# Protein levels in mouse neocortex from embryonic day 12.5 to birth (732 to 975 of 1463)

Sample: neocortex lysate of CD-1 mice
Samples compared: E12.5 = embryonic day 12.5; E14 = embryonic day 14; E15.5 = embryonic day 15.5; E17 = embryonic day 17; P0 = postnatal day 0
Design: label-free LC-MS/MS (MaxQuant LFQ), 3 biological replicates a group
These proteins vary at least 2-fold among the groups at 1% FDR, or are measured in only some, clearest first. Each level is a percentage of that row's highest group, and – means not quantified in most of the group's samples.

Prxl2b | E12.5 = 39, E14 = 34, E15.5 = 54, E17 = 62, P0 = 100
Gna13 | E12.5 = 34, E14 = 37, E15.5 = 77, E17 = 82, P0 = 100
Gstm1 | E12.5 = 38, E14 = 45, E15.5 = 56, E17 = 62, P0 = 100
H4c1 | E12.5 = 100, E14 = 72, E15.5 = 49, E17 = 50, P0 = 33
Pbrm1 | E12.5 = 86, E14 = 100, E15.5 = 95, E17 = 71, P0 = 22
Tgm2 | E12.5 = 100, E14 = 97, E15.5 = –, E17 = 36, P0 = 60
Rpl14 | E12.5 = 78, E14 = 100, E15.5 = 38, E17 = 29, P0 = 25
Hsd17b4 | E12.5 = 91, E14 = 100, E15.5 = 63, E17 = 43, P0 = 34
Erc1 | E12.5 = 36, E14 = 54, E15.5 = 79, E17 = 100, P0 = 88
Ppic | E12.5 = 80, E14 = 100, E15.5 = 34, E17 = 23, P0 = 24
Tmem132a | E12.5 = 34, E14 = 28, E15.5 = 73, E17 = 93, P0 = 100
Tubb4a | E12.5 = 45, E14 = 49, E15.5 = 70, E17 = 80, P0 = 100
Wiz | E12.5 = 100, E14 = 86, E15.5 = 63, E17 = 59, P0 = 40
Rap1gds1 | E12.5 = 41, E14 = 43, E15.5 = 59, E17 = 55, P0 = 100
Lingo1 | E12.5 = –, E14 = –, E15.5 = 32, E17 = 38, P0 = 100
Rundc3a | E12.5 = 32, E14 = 33, E15.5 = 91, E17 = 100, P0 = 63
Tbck | E12.5 = 35, E14 = 35, E15.5 = 53, E17 = 67, P0 = 100
Mtmr9 | E12.5 = 36, E14 = 33, E15.5 = 49, E17 = 56, P0 = 100
Msn | E12.5 = 93, E14 = 100, E15.5 = 70, E17 = 63, P0 = 41
Acap3 | E12.5 = 31, E14 = 18, E15.5 = 54, E17 = 65, P0 = 100
Triobp | E12.5 = 36, E14 = 34, E15.5 = 74, E17 = 100, P0 = 85
Vdac1 | E12.5 = 41, E14 = 66, E15.5 = 94, E17 = 81, P0 = 100
Atp5if1 | E12.5 = 27, E14 = 35, E15.5 = 100, E17 = 57, P0 = 75
Sec63 | E12.5 = 100, E14 = 78, E15.5 = 67, E17 = 96, P0 = 21
Chd3 | E12.5 = 21, E14 = 39, E15.5 = 80, E17 = 100, P0 = 65
Ndrg2 | E12.5 = 70, E14 = 100, E15.5 = 61, E17 = 42, P0 = 38
Ranbp2 | E12.5 = 93, E14 = 100, E15.5 = 82, E17 = 70, P0 = 35
Vcl | E12.5 = 100, E14 = 95, E15.5 = 52, E17 = 35, P0 = 23
Dab2ip | E12.5 = 36, E14 = 36, E15.5 = 100, E17 = 99, P0 = 95
Spc25 | E12.5 = 100, E14 = 68, E15.5 = 26, E17 = 44, P0 = –
Sufu | E12.5 = 100, E14 = 68, E15.5 = 46, E17 = 41, P0 = 35
Rab4b | E12.5 = 30, E14 = 30, E15.5 = 31, E17 = 51, P0 = 100
Prep | E12.5 = 37, E14 = 26, E15.5 = 86, E17 = 87, P0 = 100
Hip1r | E12.5 = 41, E14 = 59, E15.5 = 77, E17 = 85, P0 = 100
Actn1 | E12.5 = 100, E14 = 96, E15.5 = 58, E17 = 46, P0 = 33
Tubgcp3 | E12.5 = 100, E14 = 77, E15.5 = 66, E17 = 63, P0 = 34
Elavl3 | E12.5 = 42, E14 = 61, E15.5 = 87, E17 = 90, P0 = 100
Prepl | E12.5 = 40, E14 = 47, E15.5 = 68, E17 = 67, P0 = 100
Snrpa | E12.5 = 100, E14 = 85, E15.5 = 44, E17 = 35, P0 = 24
Celf2 | E12.5 = 33, E14 = 41, E15.5 = 84, E17 = 100, P0 = 90
Sart1 | E12.5 = 100, E14 = 86, E15.5 = 69, E17 = 60, P0 = 35
Actbl2 | E12.5 = 26, E14 = 100, E15.5 = 46, E17 = 55, P0 = 54
Qars1 | E12.5 = 93, E14 = 100, E15.5 = 55, E17 = 50, P0 = 42
Rock1 | E12.5 = 100, E14 = 94, E15.5 = 82, E17 = 76, P0 = 36
Macf1 | E12.5 = 42, E14 = 53, E15.5 = 82, E17 = 94, P0 = 100
Neurod2 | E12.5 = 37, E14 = 24, E15.5 = 80, E17 = 100, P0 = 69
Por | E12.5 = 37, E14 = 46, E15.5 = 100, E17 = 86, P0 = 90
Lrrfip1 | E12.5 = 47, E14 = 34, E15.5 = 58, E17 = 59, P0 = 100
Gna11 | E12.5 = 34, E14 = 38, E15.5 = 72, E17 = 61, P0 = 100
Tuba1a | E12.5 = 43, E14 = 50, E15.5 = 69, E17 = 77, P0 = 100
Atcay | E12.5 = –, E14 = 19, E15.5 = 33, E17 = 100, P0 = 34
Pgrmc1 | E12.5 = 40, E14 = 43, E15.5 = 90, E17 = 84, P0 = 100
Ehmt1 | E12.5 = 100, E14 = 82, E15.5 = 58, E17 = 48, P0 = 29
Pde4dip | E12.5 = 40, E14 = 51, E15.5 = 99, E17 = 88, P0 = 100
App | E12.5 = 20, E14 = 43, E15.5 = 85, E17 = 89, P0 = 100
Rab11fip5 | E12.5 = 30, E14 = 42, E15.5 = 70, E17 = 70, P0 = 100
Palmd | E12.5 = 35, E14 = 56, E15.5 = 100, E17 = 73, P0 = 62
Ncln | E12.5 = 53, E14 = 33, E15.5 = 74, E17 = 100, P0 = 69
Aatf | E12.5 = 83, E14 = 100, E15.5 = 64, E17 = 56, P0 = 40
Chaf1b | E12.5 = 100, E14 = 76, E15.5 = 32, E17 = –, P0 = –
Gart | E12.5 = 100, E14 = 86, E15.5 = 53, E17 = 45, P0 = 38
Rab2a | E12.5 = 42, E14 = 41, E15.5 = 65, E17 = 82, P0 = 100
Nf1 | E12.5 = 40, E14 = 42, E15.5 = 76, E17 = 75, P0 = 100
Prxl2a | E12.5 = 42, E14 = 38, E15.5 = 71, E17 = 89, P0 = 100
Eml1 | E12.5 = 35, E14 = 29, E15.5 = 45, E17 = 56, P0 = 100
Gpc1 | E12.5 = 95, E14 = 100, E15.5 = 65, E17 = 57, P0 = 36
Mtpn | E12.5 = 30, E14 = 26, E15.5 = 54, E17 = 60, P0 = 100
Pdcd11 | E12.5 = 100, E14 = 53, E15.5 = 41, E17 = 37, P0 = 33
Acads | E12.5 = 84, E14 = 100, E15.5 = 66, E17 = 52, P0 = 32
Dnm1l | E12.5 = 44, E14 = 40, E15.5 = 56, E17 = 72, P0 = 100
S100a11 | E12.5 = 100, E14 = 76, E15.5 = 22, E17 = 28, P0 = 44
Flot1 | E12.5 = 19, E14 = 48, E15.5 = 68, E17 = 64, P0 = 100
Akap12 | E12.5 = 84, E14 = 64, E15.5 = 32, E17 = 45, P0 = 100
Lrrc20 | E12.5 = 41, E14 = 44, E15.5 = 93, E17 = 100, P0 = 80
Snx5 | E12.5 = 100, E14 = 87, E15.5 = 55, E17 = 45, P0 = 41
Mpp3 | E12.5 = 29, E14 = 44, E15.5 = 70, E17 = 71, P0 = 100
Cnbp | E12.5 = 100, E14 = 96, E15.5 = 43, E17 = 31, P0 = 26
Etv6 | E12.5 = 100, E14 = 69, E15.5 = 49, E17 = 34, P0 = 36
Hmbs | E12.5 = 100, E14 = 80, E15.5 = 72, E17 = 50, P0 = 39
Hadh | E12.5 = 100, E14 = 78, E15.5 = 67, E17 = 48, P0 = 39
Chkb | E12.5 = 33, E14 = 47, E15.5 = 72, E17 = 64, P0 = 100
Serpina1c/Serpina1a | E12.5 = 32, E14 = 29, E15.5 = 37, E17 = 67, P0 = 100
Tecr | E12.5 = 36, E14 = 29, E15.5 = 65, E17 = 100, P0 = 73
Adgrl2 | E12.5 = 36, E14 = 27, E15.5 = 46, E17 = 51, P0 = 100
Ddx39a | E12.5 = 100, E14 = 73, E15.5 = 49, E17 = 43, P0 = 43
Bhlhe22/Bhlhe23 | E12.5 = –, E14 = 29, E15.5 = 52, E17 = 100, P0 = 48
Scn2a | E12.5 = –, E14 = –, E15.5 = 30, E17 = 48, P0 = 100
Parva | E12.5 = 100, E14 = 86, E15.5 = 54, E17 = 51, P0 = 43
Ftl1 | E12.5 = 98, E14 = 100, E15.5 = 54, E17 = 73, P0 = 23
Nck2 | E12.5 = 46, E14 = 60, E15.5 = 100, E17 = 96, P0 = 98
Rabgap1l | E12.5 = 30, E14 = 39, E15.5 = 60, E17 = 59, P0 = 100
Nup93 | E12.5 = 100, E14 = 98, E15.5 = 74, E17 = 65, P0 = 43
H3c2 | E12.5 = 100, E14 = 75, E15.5 = 49, E17 = 35, P0 = 45
Phf20l1 | E12.5 = 26, E14 = 38, E15.5 = 78, E17 = 86, P0 = 100
Pnma8b | E12.5 = 35, E14 = 34, E15.5 = 57, E17 = 66, P0 = 100
Mtch2 | E12.5 = 25, E14 = 37, E15.5 = 55, E17 = 70, P0 = 100
Stx12 | E12.5 = 35, E14 = 35, E15.5 = 66, E17 = 88, P0 = 100
Vps52 | E12.5 = 40, E14 = 52, E15.5 = 68, E17 = 77, P0 = 100
Spata13 | E12.5 = 100, E14 = 72, E15.5 = 43, E17 = 37, P0 = 33
P4ha1 | E12.5 = 100, E14 = 87, E15.5 = 44, E17 = 40, P0 = 34
Sall1 | E12.5 = 100, E14 = 58, E15.5 = 25, E17 = –, P0 = –
Zyx | E12.5 = 100, E14 = 90, E15.5 = 45, E17 = 35, P0 = 32
Ctnna2 | E12.5 = 41, E14 = 46, E15.5 = 88, E17 = 100, P0 = 98
Kif5a | E12.5 = 30, E14 = 39, E15.5 = 63, E17 = 64, P0 = 100
Rab39b | E12.5 = 44, E14 = 40, E15.5 = 59, E17 = 75, P0 = 100
Arhgap18 | E12.5 = 100, E14 = 66, E15.5 = 34, E17 = 45, P0 = 37
Ntng1 | E12.5 = –, E14 = –, E15.5 = 31, E17 = 23, P0 = 100
Gins4 | E12.5 = 100, E14 = 79, E15.5 = 37, E17 = 43, P0 = –
Dmrta2 | E12.5 = 88, E14 = 100, E15.5 = 29, E17 = –, P0 = –
Gnl3 | E12.5 = 92, E14 = 100, E15.5 = 58, E17 = 56, P0 = 37
Dtymk | E12.5 = 100, E14 = 98, E15.5 = 46, E17 = 60, P0 = 33
Nudcd2 | E12.5 = 100, E14 = 94, E15.5 = 64, E17 = 52, P0 = 43
Rida | E12.5 = 100, E14 = 94, E15.5 = 89, E17 = 56, P0 = 29
2410002F23Rik | E12.5 = 49, E14 = 23, E15.5 = 51, E17 = 59, P0 = 100
Lmo3 | E12.5 = 37, E14 = 48, E15.5 = 100, E17 = 99, P0 = 55
Rdx | E12.5 = 96, E14 = 100, E15.5 = 64, E17 = 54, P0 = 29
Cplx2 | E12.5 = 28, E14 = 45, E15.5 = 47, E17 = 64, P0 = 100
Ddx20 | E12.5 = 93, E14 = 100, E15.5 = 42, E17 = 28, P0 = 56
Bin1 | E12.5 = 42, E14 = 37, E15.5 = 45, E17 = 70, P0 = 100
Npm1 | E12.5 = 100, E14 = 87, E15.5 = 61, E17 = 63, P0 = 45
Pitrm1 | E12.5 = 89, E14 = 100, E15.5 = 56, E17 = 45, P0 = 39
Rab4a | E12.5 = 37, E14 = 32, E15.5 = 51, E17 = 58, P0 = 100
Nup155 | E12.5 = 61, E14 = 100, E15.5 = 54, E17 = 45, P0 = 33
Scai | E12.5 = 28, E14 = 41, E15.5 = 64, E17 = 65, P0 = 100
Pacsin2 | E12.5 = 100, E14 = 90, E15.5 = 54, E17 = 38, P0 = 28
Gng5 | E12.5 = 100, E14 = 88, E15.5 = 93, E17 = 69, P0 = 34
Llgl1 | E12.5 = 66, E14 = 65, E15.5 = 100, E17 = 45, P0 = 24
Snx2 | E12.5 = 100, E14 = 87, E15.5 = 47, E17 = 40, P0 = 26
Rac1 | E12.5 = 41, E14 = 57, E15.5 = 78, E17 = 96, P0 = 100
Coa7 | E12.5 = 35, E14 = 35, E15.5 = 50, E17 = 51, P0 = 100
Map4k4 | E12.5 = 44, E14 = 50, E15.5 = 85, E17 = 100, P0 = 97
Wdr36 | E12.5 = 100, E14 = 82, E15.5 = 55, E17 = 49, P0 = 45
Atr | E12.5 = 100, E14 = 65, E15.5 = 37, E17 = 29, P0 = –
Mthfd1 | E12.5 = 100, E14 = 86, E15.5 = 80, E17 = 65, P0 = 40
Dnajc24 | E12.5 = 98, E14 = 100, E15.5 = 59, E17 = 58, P0 = 40
Prkca | E12.5 = –, E14 = 30, E15.5 = 84, E17 = 79, P0 = 100
Apba1 | E12.5 = 37, E14 = 26, E15.5 = 44, E17 = 56, P0 = 100
Tbc1d4 | E12.5 = 70, E14 = 100, E15.5 = 55, E17 = 37, P0 = 46
Guk1 | E12.5 = 34, E14 = 40, E15.5 = 59, E17 = 59, P0 = 100
Cc2d1a | E12.5 = 42, E14 = 39, E15.5 = 61, E17 = 57, P0 = 100
Scaf11 | E12.5 = 100, E14 = 97, E15.5 = 60, E17 = 48, P0 = 41
Txndc5 | E12.5 = 100, E14 = 91, E15.5 = 53, E17 = 52, P0 = 45
Ppp1r9b | E12.5 = 40, E14 = 49, E15.5 = 75, E17 = 79, P0 = 100
Exoc2 | E12.5 = 43, E14 = 48, E15.5 = 75, E17 = 94, P0 = 100
Exoc1 | E12.5 = 40, E14 = 49, E15.5 = 87, E17 = 96, P0 = 100
Lcmt1 | E12.5 = 41, E14 = 48, E15.5 = 65, E17 = 73, P0 = 100
Mdn1 | E12.5 = 100, E14 = 93, E15.5 = 61, E17 = 67, P0 = 34
Sun2 | E12.5 = 36, E14 = 45, E15.5 = 100, E17 = 99, P0 = 62
Plxna3 | E12.5 = 37, E14 = 28, E15.5 = 87, E17 = 96, P0 = 100
Mllt11 | E12.5 = 38, E14 = 59, E15.5 = 79, E17 = 91, P0 = 100
Rcn1 | E12.5 = 93, E14 = 100, E15.5 = 59, E17 = 42, P0 = 41
Reep1 | E12.5 = 26, E14 = 31, E15.5 = 65, E17 = 96, P0 = 100
Pcdh1 | E12.5 = 25, E14 = –, E15.5 = 29, E17 = 48, P0 = 100
Ppp4r2 | E12.5 = 100, E14 = 88, E15.5 = 50, E17 = 48, P0 = 34
Rpl7a | E12.5 = 77, E14 = 100, E15.5 = 42, E17 = 38, P0 = 26
Sh3glb1 | E12.5 = 39, E14 = 38, E15.5 = 47, E17 = 56, P0 = 100
Nsf | E12.5 = 45, E14 = 45, E15.5 = 61, E17 = 59, P0 = 100
Colgalt1 | E12.5 = 100, E14 = 39, E15.5 = 44, E17 = 34, P0 = 28
Chgb | E12.5 = –, E14 = –, E15.5 = 29, E17 = 30, P0 = 100
Dlg4 | E12.5 = 40, E14 = 53, E15.5 = 91, E17 = 100, P0 = 91
Hivep2 | E12.5 = –, E14 = 25, E15.5 = 73, E17 = 100, P0 = 56
Sox9 | E12.5 = 100, E14 = 67, E15.5 = 30, E17 = –, P0 = –
Amz2 | E12.5 = 40, E14 = 56, E15.5 = 89, E17 = 87, P0 = 100
Strn4 | E12.5 = 45, E14 = 49, E15.5 = 72, E17 = 83, P0 = 100
Atp6v1b2 | E12.5 = 43, E14 = 41, E15.5 = 62, E17 = 75, P0 = 100
Ubap2 | E12.5 = 100, E14 = 79, E15.5 = 51, E17 = 39, P0 = 34
Cdk5 | E12.5 = 36, E14 = 44, E15.5 = 83, E17 = 90, P0 = 100
Mybbp1a | E12.5 = 100, E14 = 82, E15.5 = 57, E17 = 48, P0 = 43
Tmsb10 | E12.5 = 31, E14 = 43, E15.5 = 55, E17 = 54, P0 = 100
Lrp8 | E12.5 = 43, E14 = 36, E15.5 = 82, E17 = 100, P0 = 83
Cyfip2 | E12.5 = 40, E14 = 42, E15.5 = 49, E17 = 71, P0 = 100
Dlgap4 | E12.5 = 44, E14 = 61, E15.5 = 99, E17 = 100, P0 = 97
Cadm2 | E12.5 = –, E14 = –, E15.5 = –, E17 = 29, P0 = 100
Idi1 | E12.5 = 98, E14 = 100, E15.5 = 58, E17 = 45, P0 = 50
Nat10 | E12.5 = 100, E14 = 89, E15.5 = 51, E17 = 47, P0 = 31
Eps15 | E12.5 = 84, E14 = 100, E15.5 = 50, E17 = 41, P0 = 38
Pcnp | E12.5 = 100, E14 = 94, E15.5 = 76, E17 = 67, P0 = 44
Slc25a11 | E12.5 = 32, E14 = 51, E15.5 = 76, E17 = 88, P0 = 100
Syngr3 | E12.5 = –, E14 = –, E15.5 = 44, E17 = 50, P0 = 100
Rab6b | E12.5 = 41, E14 = 27, E15.5 = 64, E17 = 60, P0 = 100
Isyna1 | E12.5 = 100, E14 = 71, E15.5 = 34, E17 = 37, P0 = 34
Pmm1 | E12.5 = –, E14 = 29, E15.5 = 48, E17 = 54, P0 = 100
Niban2 | E12.5 = 46, E14 = 38, E15.5 = 59, E17 = 58, P0 = 100
Plg | E12.5 = 49, E14 = 40, E15.5 = 35, E17 = 36, P0 = 100
Nup37 | E12.5 = 100, E14 = 84, E15.5 = 58, E17 = 63, P0 = 41
Cdc42bpa | E12.5 = 33, E14 = 34, E15.5 = 52, E17 = 93, P0 = 100
Cdc123 | E12.5 = 100, E14 = 62, E15.5 = 41, E17 = 42, P0 = 33
Rpl8 | E12.5 = 100, E14 = 92, E15.5 = 53, E17 = 41, P0 = 39
Slc8a2 | E12.5 = –, E14 = 26, E15.5 = 36, E17 = –, P0 = 100
Gemin5 | E12.5 = 100, E14 = 93, E15.5 = 60, E17 = 62, P0 = 43
Tut7 | E12.5 = 35, E14 = 41, E15.5 = 55, E17 = 100, P0 = 56
Rnaseh2c | E12.5 = 81, E14 = 100, E15.5 = 67, E17 = 56, P0 = 31
Phf6 | E12.5 = 100, E14 = 85, E15.5 = 65, E17 = 74, P0 = 23
Gramd1b | E12.5 = –, E14 = –, E15.5 = 38, E17 = 44, P0 = 100
Tsr1 | E12.5 = 100, E14 = 73, E15.5 = 43, E17 = 50, P0 = 46
Grsf1 | E12.5 = 100, E14 = 97, E15.5 = 46, E17 = 43, P0 = 42
Ivns1abp | E12.5 = 100, E14 = 69, E15.5 = 59, E17 = 73, P0 = 32
Serpina6 | E12.5 = 97, E14 = 62, E15.5 = 100, E17 = 92, P0 = 29
Jup | E12.5 = 38, E14 = 28, E15.5 = 68, E17 = 79, P0 = 100
Rpl30 | E12.5 = 91, E14 = 100, E15.5 = 57, E17 = 47, P0 = 38
Lman2l | E12.5 = 25, E14 = 36, E15.5 = 94, E17 = 64, P0 = 100
Clasp2 | E12.5 = 43, E14 = 48, E15.5 = 67, E17 = 81, P0 = 100
Brox | E12.5 = 36, E14 = 39, E15.5 = 100, E17 = 98, P0 = 70
Sugt1 | E12.5 = 100, E14 = 95, E15.5 = 68, E17 = 58, P0 = 40
Cmip | E12.5 = 45, E14 = 47, E15.5 = 91, E17 = 100, P0 = 78
Rab6a | E12.5 = 51, E14 = 44, E15.5 = 73, E17 = 74, P0 = 100
Cebpz | E12.5 = 100, E14 = 78, E15.5 = 40, E17 = 45, P0 = –
Kif2a | E12.5 = 51, E14 = 49, E15.5 = 73, E17 = 90, P0 = 100
Rabif | E12.5 = 48, E14 = 40, E15.5 = 75, E17 = 62, P0 = 100
Ociad1 | E12.5 = 24, E14 = –, E15.5 = 100, E17 = 87, P0 = 90
Arf2 | E12.5 = 29, E14 = 23, E15.5 = 54, E17 = 71, P0 = 100
Ykt6 | E12.5 = 30, E14 = 37, E15.5 = 50, E17 = 71, P0 = 100
Rpl26 | E12.5 = 89, E14 = 100, E15.5 = 51, E17 = 45, P0 = 47
Zmym2 | E12.5 = 89, E14 = 100, E15.5 = 60, E17 = 56, P0 = 42
Ppwd1 | E12.5 = 100, E14 = 92, E15.5 = 69, E17 = 61, P0 = 41
Pcsk1n | E12.5 = –, E14 = –, E15.5 = 26, E17 = 32, P0 = 100
Suz12 | E12.5 = 100, E14 = 83, E15.5 = 57, E17 = 59, P0 = 37
Stau2 | E12.5 = 42, E14 = 44, E15.5 = 76, E17 = 86, P0 = 100
Srbd1 | E12.5 = 75, E14 = 28, E15.5 = 77, E17 = 100, P0 = 73
Stat3 | E12.5 = 100, E14 = 87, E15.5 = 39, E17 = 33, P0 = 57
Tagln3 | E12.5 = 39, E14 = 61, E15.5 = 98, E17 = 100, P0 = 94
Ptk7 | E12.5 = 100, E14 = 92, E15.5 = 41, E17 = 40, P0 = 35
Hspa9 | E12.5 = 95, E14 = 100, E15.5 = 75, E17 = 51, P0 = 48
Nomo1 | E12.5 = 64, E14 = 27, E15.5 = 74, E17 = 100, P0 = 86
Fam169a | E12.5 = 37, E14 = 41, E15.5 = 46, E17 = 56, P0 = 100
Tnpo1 | E12.5 = 100, E14 = 90, E15.5 = 60, E17 = 57, P0 = 42
Rnf113a2 | E12.5 = 100, E14 = 93, E15.5 = 80, E17 = 60, P0 = 39
Srr | E12.5 = –, E14 = 33, E15.5 = –, E17 = 51, P0 = 100
Wdr81 | E12.5 = 45, E14 = 29, E15.5 = 53, E17 = 65, P0 = 100
Kifc1 | E12.5 = 100, E14 = 53, E15.5 = 44, E17 = 30, P0 = –
Nfib | E12.5 = 58, E14 = 84, E15.5 = 100, E17 = 77, P0 = 39
Wdr3 | E12.5 = 100, E14 = 79, E15.5 = 55, E17 = 43, P0 = 37
Ric8a | E12.5 = 43, E14 = 38, E15.5 = 66, E17 = 82, P0 = 100
Ilk | E12.5 = 100, E14 = 98, E15.5 = 60, E17 = 53, P0 = 47
Dgcr8 | E12.5 = 100, E14 = 61, E15.5 = 42, E17 = 29, P0 = 26
Rab12 | E12.5 = 31, E14 = 36, E15.5 = 69, E17 = 70, P0 = 100
Ppp1r9a | E12.5 = 33, E14 = 38, E15.5 = 66, E17 = 64, P0 = 100
Rabgef1 | E12.5 = 37, E14 = 41, E15.5 = 65, E17 = 76, P0 = 100
Stmn4 | E12.5 = –, E14 = –, E15.5 = 42, E17 = 63, P0 = 100
Fam124a | E12.5 = –, E14 = –, E15.5 = 32, E17 = 49, P0 = 100
Zfp57 | E12.5 = 38, E14 = 52, E15.5 = 99, E17 = 100, P0 = 67
Cmpk1 | E12.5 = 28, E14 = 34, E15.5 = 45, E17 = 100, P0 = 84
Xab2 | E12.5 = 43, E14 = 100, E15.5 = 45, E17 = 43, P0 = 27
Racgap1 | E12.5 = 100, E14 = 64, E15.5 = 32, E17 = 30, P0 = –